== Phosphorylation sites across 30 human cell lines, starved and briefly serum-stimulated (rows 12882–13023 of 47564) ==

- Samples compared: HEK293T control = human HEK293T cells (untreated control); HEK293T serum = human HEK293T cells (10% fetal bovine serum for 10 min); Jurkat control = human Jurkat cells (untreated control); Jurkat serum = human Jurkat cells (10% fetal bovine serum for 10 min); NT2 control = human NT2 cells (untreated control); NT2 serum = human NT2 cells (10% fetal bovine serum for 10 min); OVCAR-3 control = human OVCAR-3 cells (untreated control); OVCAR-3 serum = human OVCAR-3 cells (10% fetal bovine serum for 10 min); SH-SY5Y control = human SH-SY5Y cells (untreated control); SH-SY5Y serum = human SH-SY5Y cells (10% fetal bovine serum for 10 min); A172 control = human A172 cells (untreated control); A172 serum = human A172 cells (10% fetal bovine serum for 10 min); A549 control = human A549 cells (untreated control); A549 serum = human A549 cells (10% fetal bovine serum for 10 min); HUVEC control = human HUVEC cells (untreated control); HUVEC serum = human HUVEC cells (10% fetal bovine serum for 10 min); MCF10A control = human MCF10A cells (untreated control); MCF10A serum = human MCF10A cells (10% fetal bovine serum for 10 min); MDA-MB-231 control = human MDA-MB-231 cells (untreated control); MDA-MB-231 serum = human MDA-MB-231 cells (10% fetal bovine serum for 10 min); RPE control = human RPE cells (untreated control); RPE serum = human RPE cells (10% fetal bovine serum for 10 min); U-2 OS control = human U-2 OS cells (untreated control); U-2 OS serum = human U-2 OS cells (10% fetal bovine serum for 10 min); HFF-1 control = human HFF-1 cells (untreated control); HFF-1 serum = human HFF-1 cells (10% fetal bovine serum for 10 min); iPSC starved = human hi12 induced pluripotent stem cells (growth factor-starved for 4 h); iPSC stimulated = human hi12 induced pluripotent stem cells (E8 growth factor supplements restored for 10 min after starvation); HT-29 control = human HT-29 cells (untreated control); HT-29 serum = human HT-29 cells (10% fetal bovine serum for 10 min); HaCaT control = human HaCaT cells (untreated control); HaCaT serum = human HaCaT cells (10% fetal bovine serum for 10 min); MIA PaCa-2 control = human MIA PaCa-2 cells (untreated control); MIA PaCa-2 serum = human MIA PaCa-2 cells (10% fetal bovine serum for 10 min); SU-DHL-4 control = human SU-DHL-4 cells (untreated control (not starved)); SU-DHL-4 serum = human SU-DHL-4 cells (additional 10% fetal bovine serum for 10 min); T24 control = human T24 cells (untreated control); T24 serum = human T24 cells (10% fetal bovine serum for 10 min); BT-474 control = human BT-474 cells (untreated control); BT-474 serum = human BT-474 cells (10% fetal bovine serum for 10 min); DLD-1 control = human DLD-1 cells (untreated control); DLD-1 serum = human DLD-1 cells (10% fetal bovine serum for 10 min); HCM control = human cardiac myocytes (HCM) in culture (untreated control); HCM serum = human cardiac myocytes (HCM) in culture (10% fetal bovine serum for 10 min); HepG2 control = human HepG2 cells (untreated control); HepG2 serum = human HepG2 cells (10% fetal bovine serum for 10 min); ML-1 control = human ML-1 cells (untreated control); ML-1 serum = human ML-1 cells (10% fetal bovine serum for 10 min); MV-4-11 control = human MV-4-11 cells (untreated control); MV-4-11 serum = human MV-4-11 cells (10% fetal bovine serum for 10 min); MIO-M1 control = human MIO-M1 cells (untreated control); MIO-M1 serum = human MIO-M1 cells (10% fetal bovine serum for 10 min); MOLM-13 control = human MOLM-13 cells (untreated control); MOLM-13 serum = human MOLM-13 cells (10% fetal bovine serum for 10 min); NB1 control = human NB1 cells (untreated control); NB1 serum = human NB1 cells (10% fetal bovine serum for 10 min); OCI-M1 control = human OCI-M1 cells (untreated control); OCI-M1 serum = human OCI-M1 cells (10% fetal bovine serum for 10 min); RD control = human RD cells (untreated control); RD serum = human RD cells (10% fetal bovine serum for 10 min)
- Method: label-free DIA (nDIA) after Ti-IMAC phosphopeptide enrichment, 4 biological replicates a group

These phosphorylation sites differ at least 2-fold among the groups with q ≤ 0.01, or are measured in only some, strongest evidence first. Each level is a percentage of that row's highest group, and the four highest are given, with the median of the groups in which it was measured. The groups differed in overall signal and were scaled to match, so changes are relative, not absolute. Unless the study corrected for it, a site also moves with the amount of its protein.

- Cysteine and histidine-rich domain-containing protein 1 (CHORDC1 S200) [Q9UHD1]: MCF10A control (100), ML-1 control (81), ML-1 serum (76), OCI-M1 control (70), median of 42 (17)
- Calmodulin-binding transcription activator 2 (CAMTA2 S468) [O94983]: MDA-MB-231 control (100), OCI-M1 serum (58), MDA-MB-231 serum (48), OCI-M1 control (40), median of 46 (6)
- Eukaryotic translation initiation factor 4B (EIF4B S192) [P23588]: OVCAR-3 serum (100), HaCaT control (98), OVCAR-3 control (91), HaCaT serum (90), median of 38 (11)
- Citron Rho-interacting kinase (CIT S440) [O14578]: MDA-MB-231 control (100), NT2 control (90), MDA-MB-231 serum (86), HaCaT serum (86), median of 60 (55)
- Ankycorbin (RAI14 S11) [Q9P0K7]: OVCAR-3 serum (100), OVCAR-3 control (76), T24 control (73), T24 serum (62), median of 28 (12)
- ETS translocation variant 3 (ETV3 S159) [P41162]: MCF10A control (100), MCF10A serum (69), SH-SY5Y serum (43), SH-SY5Y control (40), median of 58 (13)
- E3 SUMO-protein ligase RanBP2 (RANBP2 S1835) [P49792]: HaCaT control (100), HT-29 serum (68), BT-474 control (61), HaCaT serum (58), median of 36 (10)
- E3 ubiquitin-protein ligase Topors (TOPORS S866) [Q9NS56]: HepG2 control (100), HepG2 serum (74), iPSC starved (65), NB1 control (46), median of 48 (12)
- Lysine-specific demethylase 5B (KDM5B S1169) [Q9UGL1]: OCI-M1 control (100), OCI-M1 serum (82), MOLM-13 serum (62), MOLM-13 control (47), median of 18 (6)
- BRISC and BRCA1-A complex member 2 (BABAM2 S2) [Q9NXR7]: NT2 control (100), T24 control (82), BT-474 control (79), BT-474 serum (77), median of 60 (27)
- EH domain-binding protein 1 (EHBP1 S428) [Q8NDI1]: HFF-1 control (100), HepG2 control (91), A549 control (74), A549 serum (66), median of 60 (10)
- Zinc finger and SCAN domain-containing protein 5A (ZSCAN5A S296) [Q9BUG6]: NT2 control (100), MV-4-11 control (69), OCI-M1 serum (67), MV-4-11 serum (67), median of 24 (34)
- Hamartin (TSC1 Y297) [Q92574]: RD control (100), RD serum (98), MV-4-11 serum (95), OVCAR-3 control (93), median of 40 (28)
- Lethal(2) giant larvae protein homolog 1 (LLGL1 S659) [Q15334]: OVCAR-3 control (100), OVCAR-3 serum (74), T24 control (66), T24 serum (65), median of 34 (15)
- Coiled-coil domain-containing protein 92 (CCDC92 T299) [Q53HC0]: SH-SY5Y control (100), T24 control (65), SH-SY5Y serum (58), NB1 control (56), median of 38 (11)
- Prefoldin subunit 2 (PFDN2 S22) [Q9UHV9]: SH-SY5Y control (100), SH-SY5Y serum (64), Jurkat control (43), Jurkat serum (33), median of 36 (11)
- Disco-interacting protein 2 homolog B (DIP2B T1430) [Q9P265]: ML-1 control (100), ML-1 serum (99), HepG2 serum (81), HaCaT serum (72), median of 42 (27)
- Unconventional prefoldin RPB5 interactor 1 (URI1 S13) [O94763]: OVCAR-3 control (100), A172 control (87), MCF10A control (85), OVCAR-3 serum (73), median of 58 (26)
- Ras-related protein Rab-18 (RAB18 S144) [Q9NP72]: MCF10A control (100), MCF10A serum (85), ML-1 control (73), NB1 control (68), median of 60 (10)
- Nonsense-mediated mRNA decay factor SMG8 (SMG8 T657) [Q8ND04]: HepG2 serum (100), HepG2 control (79), HCM serum (58), HUVEC serum (55), median of 60 (34)
- Guanine nucleotide exchange protein SMCR8 (SMCR8 S400) [Q8TEV9]: OVCAR-3 serum (100), MV-4-11 serum (80), OVCAR-3 control (77), NB1 control (58), median of 40 (12)
- TRAF2 and NCK-interacting protein kinase (TNIK S678) [Q9UKE5]: OVCAR-3 control (100), OVCAR-3 serum (94), iPSC stimulated (52), HT-29 control (43), median of 26 (16)
- Ubiquitin carboxyl-terminal hydrolase 9X (USP9X S2547) [Q93008]: A172 control (100), A172 serum (98), MDA-MB-231 serum (68), iPSC starved (68), median of 60 (18)
- T-complex protein 1 subunit alpha (TCP1 S544) [P17987]: SU-DHL-4 serum (100), OCI-M1 serum (87), OCI-M1 control (78), MOLM-13 serum (78), median of 60 (28)
- Mediator of DNA damage checkpoint protein 1 (MDC1 T1343) [Q14676]: MIO-M1 serum (100), OCI-M1 control (92), OCI-M1 serum (91), DLD-1 serum (90), median of 54 (39)
- Tyrosine-protein phosphatase non-receptor type 11 (PTPN11 Y580) [Q06124]: HFF-1 serum (100), HCM serum (45), MV-4-11 control (31), MV-4-11 serum (29), median of 60 (10)
- Matrix-remodeling-associated protein 7 (MXRA7 S144) [P84157]: MDA-MB-231 serum (100), A172 serum (99), MDA-MB-231 control (85), A172 control (84), median of 52 (22)
- Homeobox and leucine zipper protein Homez (HOMEZ T437) [Q8IX15]: HepG2 control (100), HepG2 serum (94), ML-1 serum (63), BT-474 serum (57), median of 56 (19)
- BCL-6 corepressor-like protein 1 (BCORL1 S1450) [Q5H9F3]: HT-29 control (100), HT-29 serum (93), OCI-M1 control (91), ML-1 control (88), median of 44 (30)
- C2 domain-containing protein 3 (C2CD3 S1829) [Q4AC94]: SH-SY5Y control (100), OCI-M1 control (61), OCI-M1 serum (60), SH-SY5Y serum (60), median of 30 (16)
- Protein scribble homolog (SCRIB T378) [Q14160]: Jurkat serum (100), Jurkat control (97), MOLM-13 control (72), SU-DHL-4 control (64), median of 14 (25)
- BTB/POZ domain-containing protein KCTD3 (KCTD3 S793) [Q9Y597]: MCF10A serum (100), MCF10A control (61), NB1 serum (61), MDA-MB-231 control (55), median of 56 (13)
- Serine/arginine repetitive matrix protein 1 (SRRM1 S756) [Q8IYB3]: HaCaT control (100), SU-DHL-4 control (85), HaCaT serum (73), MIA PaCa-2 serum (71), median of 20 (5)
- Nucleoporin NUP35 (NUP35 S73) [Q8NFH5]: NT2 control (100), HEK293T control (89), iPSC stimulated (88), iPSC starved (86), median of 60 (49)
- Forkhead box protein D2 (FOXD2 S96) [O60548]: HCM control (100), HEK293T control (85), HCM serum (83), HEK293T serum (78), median of 48 (16)
- Trans-Golgi network integral membrane protein 2 (TGOLN2 S224) [O43493]: T24 serum (100), HFF-1 control (93), T24 control (76), HFF-1 serum (52), median of 34 (4)
- Myocardin-related transcription factor A (MRTFA S6) [Q969V6]: HaCaT serum (100), ML-1 serum (73), T24 serum (69), MIA PaCa-2 serum (69), median of 60 (17)
- General transcription factor 3C polypeptide 2 (GTF3C2 T137) [Q8WUA4]: iPSC starved (100), iPSC stimulated (99), SH-SY5Y control (16), SH-SY5Y serum (15), median of 18 (10)
- Centrosomal protein of 170 kDa (CEP170 S1515) [Q5SW79]: A172 control (100), NB1 control (74), MIA PaCa-2 control (63), A172 serum (61), median of 56 (14)
- Nucleolar transcription factor 1 (UBTF S433) [P17480]: OCI-M1 control (100), SU-DHL-4 serum (96), OCI-M1 serum (93), Jurkat serum (91), median of 46 (20)
- PDZ domain-containing protein 2 (PDZD2 S920) [O15018]: MCF10A control (100), MCF10A serum (98), NB1 serum (60), BT-474 control (56), median of 26 (7)
- Cyclin-dependent kinase 16 (CDK16 S78) [Q00536]: A172 serum (100), A172 control (95), NB1 control (80), MIO-M1 control (79), median of 38 (18)
- ATP-dependent DNA helicase Q4 (RECQL4 S251) [O94761]: HaCaT control (100), SU-DHL-4 control (98), SU-DHL-4 serum (89), MIA PaCa-2 serum (83), median of 30 (9)
- Bystin (BYSL S170) [Q13895]: MCF10A serum (100), OCI-M1 control (82), SH-SY5Y serum (72), HepG2 control (61), median of 38 (14)
- E3 ubiquitin-protein ligase RNF25 (RNF25 S450) [Q96BH1]: MIA PaCa-2 serum (100), MIA PaCa-2 control (77), OVCAR-3 serum (67), OVCAR-3 control (64), median of 60 (10)
- Rho GTPase-activating protein 6 (ARHGAP6 S820) [O43182]: HCM serum (100), HCM control (66), MIO-M1 serum (18), HFF-1 serum (15), median of 12 (5)
- 3'-5' RNA helicase YTHDC2 (YTHDC2 S1279) [Q9H6S0]: SU-DHL-4 control (100), SU-DHL-4 serum (100), Jurkat control (76), Jurkat serum (65), median of 52 (23)
- Tensin-1 (TNS1 S1411) [Q9HBL0]: HFF-1 control (100), RPE control (77), HCM control (48), MIO-M1 control (41), median of 16 (8)
- SH2 domain-containing adapter protein D (SHD S222) [Q96IW2]: NB1 control (100), NB1 serum (82), SH-SY5Y serum (60), SH-SY5Y control (52), median of 8 (12)
- Striated muscle preferentially expressed protein kinase (SPEG S453) [Q15772]: HFF-1 serum (100), RD serum (86), MCF10A control (76), RD control (70), median of 34 (22)
- MICAL-like protein 2 (MICALL2 S110) [Q8IY33]: HUVEC serum (100), HUVEC control (91), MIO-M1 serum (28), HT-29 control (24), median of 28 (8)
- RNA polymerase II-associated protein 1 (RPAP1 T321) [Q9BWH6]: NT2 control (100), T24 control (99), iPSC starved (96), iPSC stimulated (90), median of 58 (38)
- Band 4.1-like protein 4A (EPB41L4A S304) [Q9HCS5]: OVCAR-3 control (100), OVCAR-3 serum (89), T24 serum (81), MCF10A serum (54), median of 14 (14)
- Dedicator of cytokinesis protein 7 (DOCK7 S182) [Q96N67]: RD control (100), RD serum (91), T24 control (89), T24 serum (78), median of 52 (13)
- Rap guanine nucleotide exchange factor 1 (RAPGEF1 S314) [Q13905]: HUVEC control (100), HFF-1 control (87), BT-474 control (85), HUVEC serum (80), median of 48 (30)
- Ankyrin repeat and SAM domain-containing protein 1A (ANKS1A S634) [Q92625]: RD serum (100), OVCAR-3 serum (81), RD control (63), OCI-M1 serum (49), median of 36 (13)
- Cytoplasmic polyadenylation element-binding protein 4 (CPEB4 S99) [Q17RY0]: RPE control (100), MCF10A control (86), RPE serum (74), HFF-1 control (64), median of 60 (14)
- RNA polymerase-associated protein RTF1 homolog (RTF1 S697) [Q92541]: T24 serum (100), T24 control (66), BT-474 serum (62), OVCAR-3 serum (53), median of 60 (25)
- Runt-related transcription factor 3 (RUNX3 T14 and/or S17) [Q13761]: MV-4-11 serum (100), MV-4-11 control (99), Jurkat control (9), Jurkat serum (8), median of 14 (6)
- Nestin (NES S965) [P48681]: U-2 OS serum (100), iPSC stimulated (99), A172 serum (62), A172 control (43), median of 20 (2)
- Serine/threonine-protein kinase tousled-like 1 (TLK1 S22) [Q9UKI8]: HT-29 control (100), MIA PaCa-2 serum (88), NB1 control (77), RPE control (76), median of 50 (36)
- Treslin (TICRR S1001) [Q7Z2Z1]: Jurkat serum (100), OCI-M1 control (84), OCI-M1 serum (79), MOLM-13 control (77), median of 48 (17)
- Serine/threonine-protein kinase OSR1 (OXSR1 S359) [O95747]: HFF-1 serum (100), MV-4-11 serum (83), Jurkat control (81), Jurkat serum (76), median of 60 (21)
- Transcription initiation factor TFIID subunit 6 (TAF6 T660) [P49848]: SU-DHL-4 control (100), SU-DHL-4 serum (82), NT2 control (55), SH-SY5Y control (44), median of 60 (10)
- Syntaxin-17 (STX17 S289) [P56962]: DLD-1 control (100), Jurkat control (93), HaCaT control (88), BT-474 control (69), median of 40 (23)
- TBC1 domain family member 12 (TBC1D12 S315) [O60347]: OVCAR-3 control (100), MDA-MB-231 serum (94), OVCAR-3 serum (94), HEK293T control (93), median of 40 (14)
- Filamin-B (FLNB T436) [O75369]: HUVEC control (100), HUVEC serum (61), MCF10A control (22), MCF10A serum (14), median of 24 (4)
- Microfibrillar-associated protein 1 (MFAP1 S94) [P55081]: U-2 OS serum (100), MOLM-13 control (74), MOLM-13 serum (70), T24 serum (68), median of 56 (28)
- RILP-like protein 1 (RILPL1 S358) [Q5EBL4]: HFF-1 serum (100), MIO-M1 serum (95), HCM serum (72), ML-1 serum (67), median of 44 (7)
- Bifunctional glutamate/proline--tRNA ligase (EPRS1 T355) [P07814]: DLD-1 control (100), HepG2 serum (99), DLD-1 serum (76), NB1 control (43), median of 32 (11)
- Ataxin-7-like protein 2 (ATXN7L2 S475) [Q5T6C5]: Jurkat control (100), Jurkat serum (80), HT-29 control (56), HT-29 serum (47), median of 26 (4)
- Msx2-interacting protein (SPEN S2120) [Q96T58]: HEK293T control (100), SU-DHL-4 control (69), SH-SY5Y control (69), MIA PaCa-2 serum (65), median of 56 (7)
- Annexin A1 (ANXA1 S37) [P04083]: MIA PaCa-2 serum (100), HCM serum (96), ML-1 serum (92), HCM control (91), median of 50 (14)
- Hyccin 2 (HYCC2 S430) [Q8IXS8]: MIA PaCa-2 serum (100), MIA PaCa-2 control (92), DLD-1 serum (85), NB1 serum (83), median of 60 (25)
- C2 domain-containing protein 5 (C2CD5 S307) [Q86YS7]: HT-29 control (100), HEK293T control (80), HaCaT control (79), OVCAR-3 control (70), median of 24 (39)
- Centromere protein F (CENPF T144) [P49454]: SH-SY5Y control (100), NB1 control (82), SH-SY5Y serum (73), MIO-M1 control (64), median of 54 (26)
- NF-X1-type zinc finger protein NFXL1 (NFXL1 S50) [Q6ZNB6]: DLD-1 serum (100), RD control (93), BT-474 control (89), NB1 serum (88), median of 28 (45)
- General transcription factor 3C polypeptide 2 (GTF3C2 S132) [Q8WUA4]: iPSC stimulated (100), NT2 serum (99), NT2 control (91), HEK293T serum (75), median of 54 (27)
- Phosphatase and actin regulator 4 (PHACTR4 S291) [Q8IZ21]: NT2 control (100), NT2 serum (97), ML-1 control (86), HepG2 control (83), median of 60 (29)
- Receptor-type tyrosine-protein phosphatase mu (PTPRM S790) [P28827]: HCM control (100), MCF10A serum (66), A549 control (46), MCF10A control (44), median of 26 (8)
- WD repeat-containing protein 36 (WDR36 S807) [Q8NI36]: Jurkat serum (100), OVCAR-3 control (86), OCI-M1 control (86), Jurkat control (85), median of 50 (24)
- Gap junction alpha-1 protein (GJA1 S368) [P17302]: iPSC stimulated (100), iPSC starved (63), RPE control (46), HUVEC control (45), median of 18 (13)
- Inositol 1,4,5-trisphosphate-gated calcium channel ITPR1 (ITPR1 T955) [Q14643]: NB1 serum (100), HCM serum (96), NB1 control (78), OCI-M1 serum (28), median of 26 (8)
- Splicing factor 3B subunit 1 (SF3B1 T426) [O75533]: NB1 control (100), HT-29 control (96), HEK293T control (93), HepG2 serum (90), median of 60 (57)
- Pre-B-cell leukemia transcription factor 2 (PBX2 S105) [P40425]: SU-DHL-4 serum (100), SU-DHL-4 control (70), OCI-M1 control (66), RD control (60), median of 22 (25)
- Neuroblast differentiation-associated protein AHNAK (AHNAK S1170) [Q09666]: HFF-1 serum (100), HaCaT control (69), MCF10A serum (65), HFF-1 control (64), median of 44 (11)
- Copper-transporting ATPase 1 (ATP7A S270) [Q04656]: NB1 control (100), A549 control (95), ML-1 control (92), HCM control (91), median of 50 (17)
- Probable splicing factor YJU2B (YJU2B S286) [P13994]: OCI-M1 serum (100), BT-474 serum (97), OCI-M1 control (88), MIA PaCa-2 serum (74), median of 56 (26)
- Protein Shroom1 (SHROOM1 S40) [Q2M3G4]: HT-29 control (100), HT-29 serum (83), MCF10A control (51), MCF10A serum (37), median of 22 (6)
- Pleckstrin homology domain-containing family M member 3 (PLEKHM3 S132) [Q6ZWE6]: HFF-1 serum (100), HFF-1 control (94), HCM serum (74), HT-29 control (63), median of 58 (19)
- PHD finger protein 3 (PHF3 S1925) [Q92576]: T24 serum (100), MOLM-13 control (55), SU-DHL-4 serum (45), iPSC stimulated (43), median of 46 (11)
- Nuclear envelope pore membrane protein POM 121 (POM121 T203) [Q96HA1]: DLD-1 serum (100), HFF-1 serum (91), MIO-M1 serum (84), OCI-M1 serum (73), median of 50 (15)
- Fibrosin-1-like protein (FBRSL1 T1010) [Q9HCM7]: BT-474 control (100), BT-474 serum (95), SH-SY5Y control (67), SH-SY5Y serum (57), median of 60 (24)
- Heat shock protein HSP 90-alpha (HSP90AA1 S623) [P07900]: HCM control (100), Jurkat control (68), Jurkat serum (67), HCM serum (63), median of 40 (21)
- Cytochrome b5 type B (CYB5B S108) [O43169]: Jurkat serum (100), HepG2 control (97), Jurkat control (93), MIA PaCa-2 control (87), median of 56 (12)
- ARF GTPase-activating protein GIT2 (GIT2 S568) [Q14161]: HFF-1 serum (100), HCM serum (51), HUVEC control (41), HFF-1 control (41), median of 18 (22)
- Zinc finger protein with KRAB and SCAN domains 2 (ZKSCAN2 S144) [Q63HK3]: HepG2 serum (100), HepG2 control (74), NB1 serum (70), SH-SY5Y serum (55), median of 34 (9)
- Dematin (DMTN S383) [Q08495]: OCI-M1 serum (100), OCI-M1 control (88), HepG2 control (7), HepG2 serum (6), median of 10 (<1)
- Vimentin (VIM S325) [P08670]: HUVEC control (100), HCM control (94), HUVEC serum (81), HFF-1 control (72), median of 38 (17)
- Tetratricopeptide repeat protein 7A (TTC7A S697) [Q9ULT0]: ML-1 serum (100), ML-1 control (73), HCM control (70), HCM serum (53), median of 42 (19)
- Synaptojanin-2-binding protein (SYNJ2BP S21) [P57105]: HUVEC serum (100), HUVEC control (95), OVCAR-3 control (71), HepG2 serum (65), median of 54 (24)
- SWI/SNF-related matrix-associated actin-dependent regulator of chromatin subfamily A containing DEAD/H box 1 (SMARCAD1 S79) [Q9H4L7]: RD control (100), RD serum (95), ML-1 serum (75), MCF10A serum (52), median of 58 (14)
- Zinc finger BED domain-containing protein 6 (ZBED6 S381) [P86452]: MCF10A control (100), MCF10A serum (81), BT-474 serum (58), BT-474 control (58), median of 60 (21)
- Epidermal growth factor receptor (EGFR S1064) [P00533]: HaCaT control (100), HaCaT serum (95), OVCAR-3 control (54), OVCAR-3 serum (53), median of 36 (16)
- A-kinase anchor protein 9 (AKAP9 S3690) [Q99996]: OCI-M1 control (100), OCI-M1 serum (96), SH-SY5Y serum (45), SH-SY5Y control (43), median of 60 (10)
- GPI ethanolamine phosphate transferase 1 (PIGN S94) [O95427]: HepG2 serum (100), MCF10A control (98), SU-DHL-4 control (89), MCF10A serum (75), median of 20 (18)
- Calcium/calmodulin-dependent protein kinase kinase 1 (CAMKK1 T93) [Q8N5S9]: MIO-M1 serum (100), HaCaT serum (46), MIA PaCa-2 control (36), NB1 serum (35), median of 36 (6)
- Semaphorin-6B (SEMA6B S783) [Q9H3T3]: MV-4-11 serum (100), HUVEC serum (68), HUVEC control (56), MV-4-11 control (43), median of 20 (20)
- Retroelement silencing factor 1 (RESF1 S1358) [Q9HCM1]: NT2 control (100), MOLM-13 control (86), iPSC starved (84), NT2 serum (82), median of 54 (20)
- Pro-neuregulin-1, membrane-bound isoform (NRG1 S444) [Q02297]: A549 serum (100), A549 control (44), HCM control (23), MIO-M1 serum (22), median of 26 (7)
- Phosphatidylinositol 3,4,5-trisphosphate 5-phosphatase 1 (INPP5D S934) [Q92835]: OCI-M1 serum (100), SU-DHL-4 serum (98), OCI-M1 control (88), SU-DHL-4 control (80), median of 12 (31)
- Spermatogenesis-defective protein 39 homolog (VIPAS39 S108) [Q9H9C1]: SH-SY5Y serum (100), HCM control (79), MCF10A serum (71), HUVEC serum (64), median of 56 (23)
- Rap1 GTPase-activating protein 2 (RAP1GAP2 S507) [Q684P5]: iPSC starved (100), NB1 control (92), iPSC stimulated (81), SH-SY5Y serum (63), median of 46 (12)
- Spectrin beta chain, non-erythrocytic 1 (SPTBN1 S2160) [Q01082]: DLD-1 control (100), HepG2 control (95), U-2 OS serum (82), RD control (70), median of 34 (33)
- Cleavage stimulation factor subunit 2 (CSTF2 S486) [P33240]: OVCAR-3 control (100), OVCAR-3 serum (82), T24 control (80), HT-29 control (75), median of 54 (35)
- DDB1- and CUL4-associated factor 15 (DCAF15 S310) [Q66K64]: NT2 control (100), SH-SY5Y control (98), Jurkat control (84), HEK293T control (82), median of 60 (26)
- Phosphatidylinositide phosphatase SAC2 (INPP5F S123) [Q9Y2H2]: NB1 control (100), NB1 serum (94), A172 serum (19), HUVEC control (19), median of 46 (9)
- Myb-binding protein 1A (MYBBP1A S1159) [Q9BQG0]: HaCaT control (100), Jurkat control (82), OVCAR-3 control (59), Jurkat serum (55), median of 34 (22)
- Signal-induced proliferation-associated protein 1 (SIPA1 T962) [Q96FS4]: SU-DHL-4 control (100), HUVEC control (60), HT-29 control (48), SU-DHL-4 serum (47), median of 34 (12)
- Dual E2 ubiquitin-conjugating enzyme/E3 ubiquitin-protein ligase BIRC6 (BIRC6 S3937) [Q9NR09]: MOLM-13 serum (100), MOLM-13 control (99), MIO-M1 serum (93), MIO-M1 control (92), median of 48 (32)
- Little elongation complex subunit 2 (ICE2 S17) [Q659A1]: A549 serum (100), A549 control (98), iPSC starved (87), iPSC stimulated (86), median of 60 (27)
- Thrombospondin type-1 domain-containing protein 1 (THSD1 S791) [Q9NS62]: HUVEC control (100), HUVEC serum (77), T24 control (48), T24 serum (29), median of 20 (9)
- Secretory carrier-associated membrane protein 3 (SCAMP3 Y35) [O14828]: HCM serum (100), HCM control (99), MV-4-11 control (97), MV-4-11 serum (80), median of 54 (10)
- Nuclear receptor coactivator 2 (NCOA2 S487) [Q15596]: MOLM-13 serum (100), HFF-1 serum (97), MOLM-13 control (87), HFF-1 control (82), median of 56 (33)
- Shootin-1 (SHTN1 S494) [A0MZ66]: HepG2 control (100), HepG2 serum (88), OVCAR-3 control (82), A549 control (81), median of 56 (22)
- Ras-related protein Rab-7L1 (RAB29 S185) [O14966]: HCM serum (100), HCM control (95), MCF10A serum (62), ML-1 control (58), median of 26 (24)
- Centrosomal protein of 41 kDa (CEP41 S363) [Q9BYV8]: MIO-M1 serum (100), MIA PaCa-2 control (88), MIA PaCa-2 serum (77), HEK293T serum (53), median of 60 (9)
- Zinc finger protein 875 (ZNF875 S220) [P10072]: BT-474 control (100), BT-474 serum (90), MV-4-11 control (65), MV-4-11 serum (64), median of 36 (7)
- La-related protein 1 (LARP1 T865) [Q6PKG0]: OCI-M1 serum (100), ML-1 control (84), OCI-M1 control (76), HEK293T control (55), median of 44 (12)
- Calmodulin-binding transcription activator 2 (CAMTA2 S464) [O94983]: MDA-MB-231 control (100), OCI-M1 serum (58), MDA-MB-231 serum (48), OCI-M1 control (40), median of 46 (6)
- (E3-independent) E2 ubiquitin-conjugating enzyme (UBE2O S115) [Q9C0C9]: SU-DHL-4 control (100), SU-DHL-4 serum (79), OVCAR-3 serum (24), OVCAR-3 control (23), median of 60 (10)
- Pleckstrin homology domain-containing family O member 1 (PLEKHO1 S227) [Q53GL0]: HEK293T control (100), NB1 control (70), HEK293T serum (61), NB1 serum (55), median of 36 (11)
- Centrosomal protein POC5 (POC5 S512) [Q8NA72]: A172 serum (100), MDA-MB-231 control (99), MDA-MB-231 serum (87), RD control (84), median of 52 (11)
- RNA exonuclease 1 homolog (REXO1 S358) [Q8N1G1]: RD control (100), MV-4-11 serum (96), MV-4-11 control (94), RD serum (93), median of 60 (28)
- Inositol-trisphosphate 3-kinase B (ITPKB S63) [P27987]: MDA-MB-231 serum (100), HUVEC serum (63), HUVEC control (58), OVCAR-3 serum (48), median of 46 (4)
- F-BAR domain only protein 1 (FCHO1 S616) [O14526]: SU-DHL-4 control (100), SU-DHL-4 serum (89), MV-4-11 serum (88), MOLM-13 control (43), median of 22 (6)
- Nuclear pore complex protein Nup153 (NUP153 S217) [P49790]: RD serum (100), MCF10A control (100), MIA PaCa-2 serum (99), HaCaT serum (83), median of 44 (15)
- Phosphatidylinositol 4-phosphate 5-kinase type-1 alpha (PIP5K1A S486) [Q99755]: ML-1 control (100), ML-1 serum (86), MIO-M1 serum (68), HFF-1 control (61), median of 52 (11)
- Centriolar and ciliogenesis-associated protein HYLS1 (HYLS1 S179) [Q96M11]: SU-DHL-4 control (100), SU-DHL-4 serum (91), SH-SY5Y serum (36), A549 control (33), median of 60 (15)
- Zinc finger protein Gfi-1 (GFI1 S20) [Q99684]: MV-4-11 serum (100), MV-4-11 control (95), MOLM-13 serum (78), MOLM-13 control (77), median of 16 (8)
- Nuclear distribution protein nudE homolog 1 (NDE1 T191) [Q9NXR1]: MIO-M1 control (100), NB1 control (88), NB1 serum (84), T24 control (82), median of 60 (17)
- F-box/LRR-repeat protein 20 (FBXL20 T417) [Q96IG2]: BT-474 serum (100), BT-474 control (92), MV-4-11 serum (69), MV-4-11 control (68), median of 60 (9)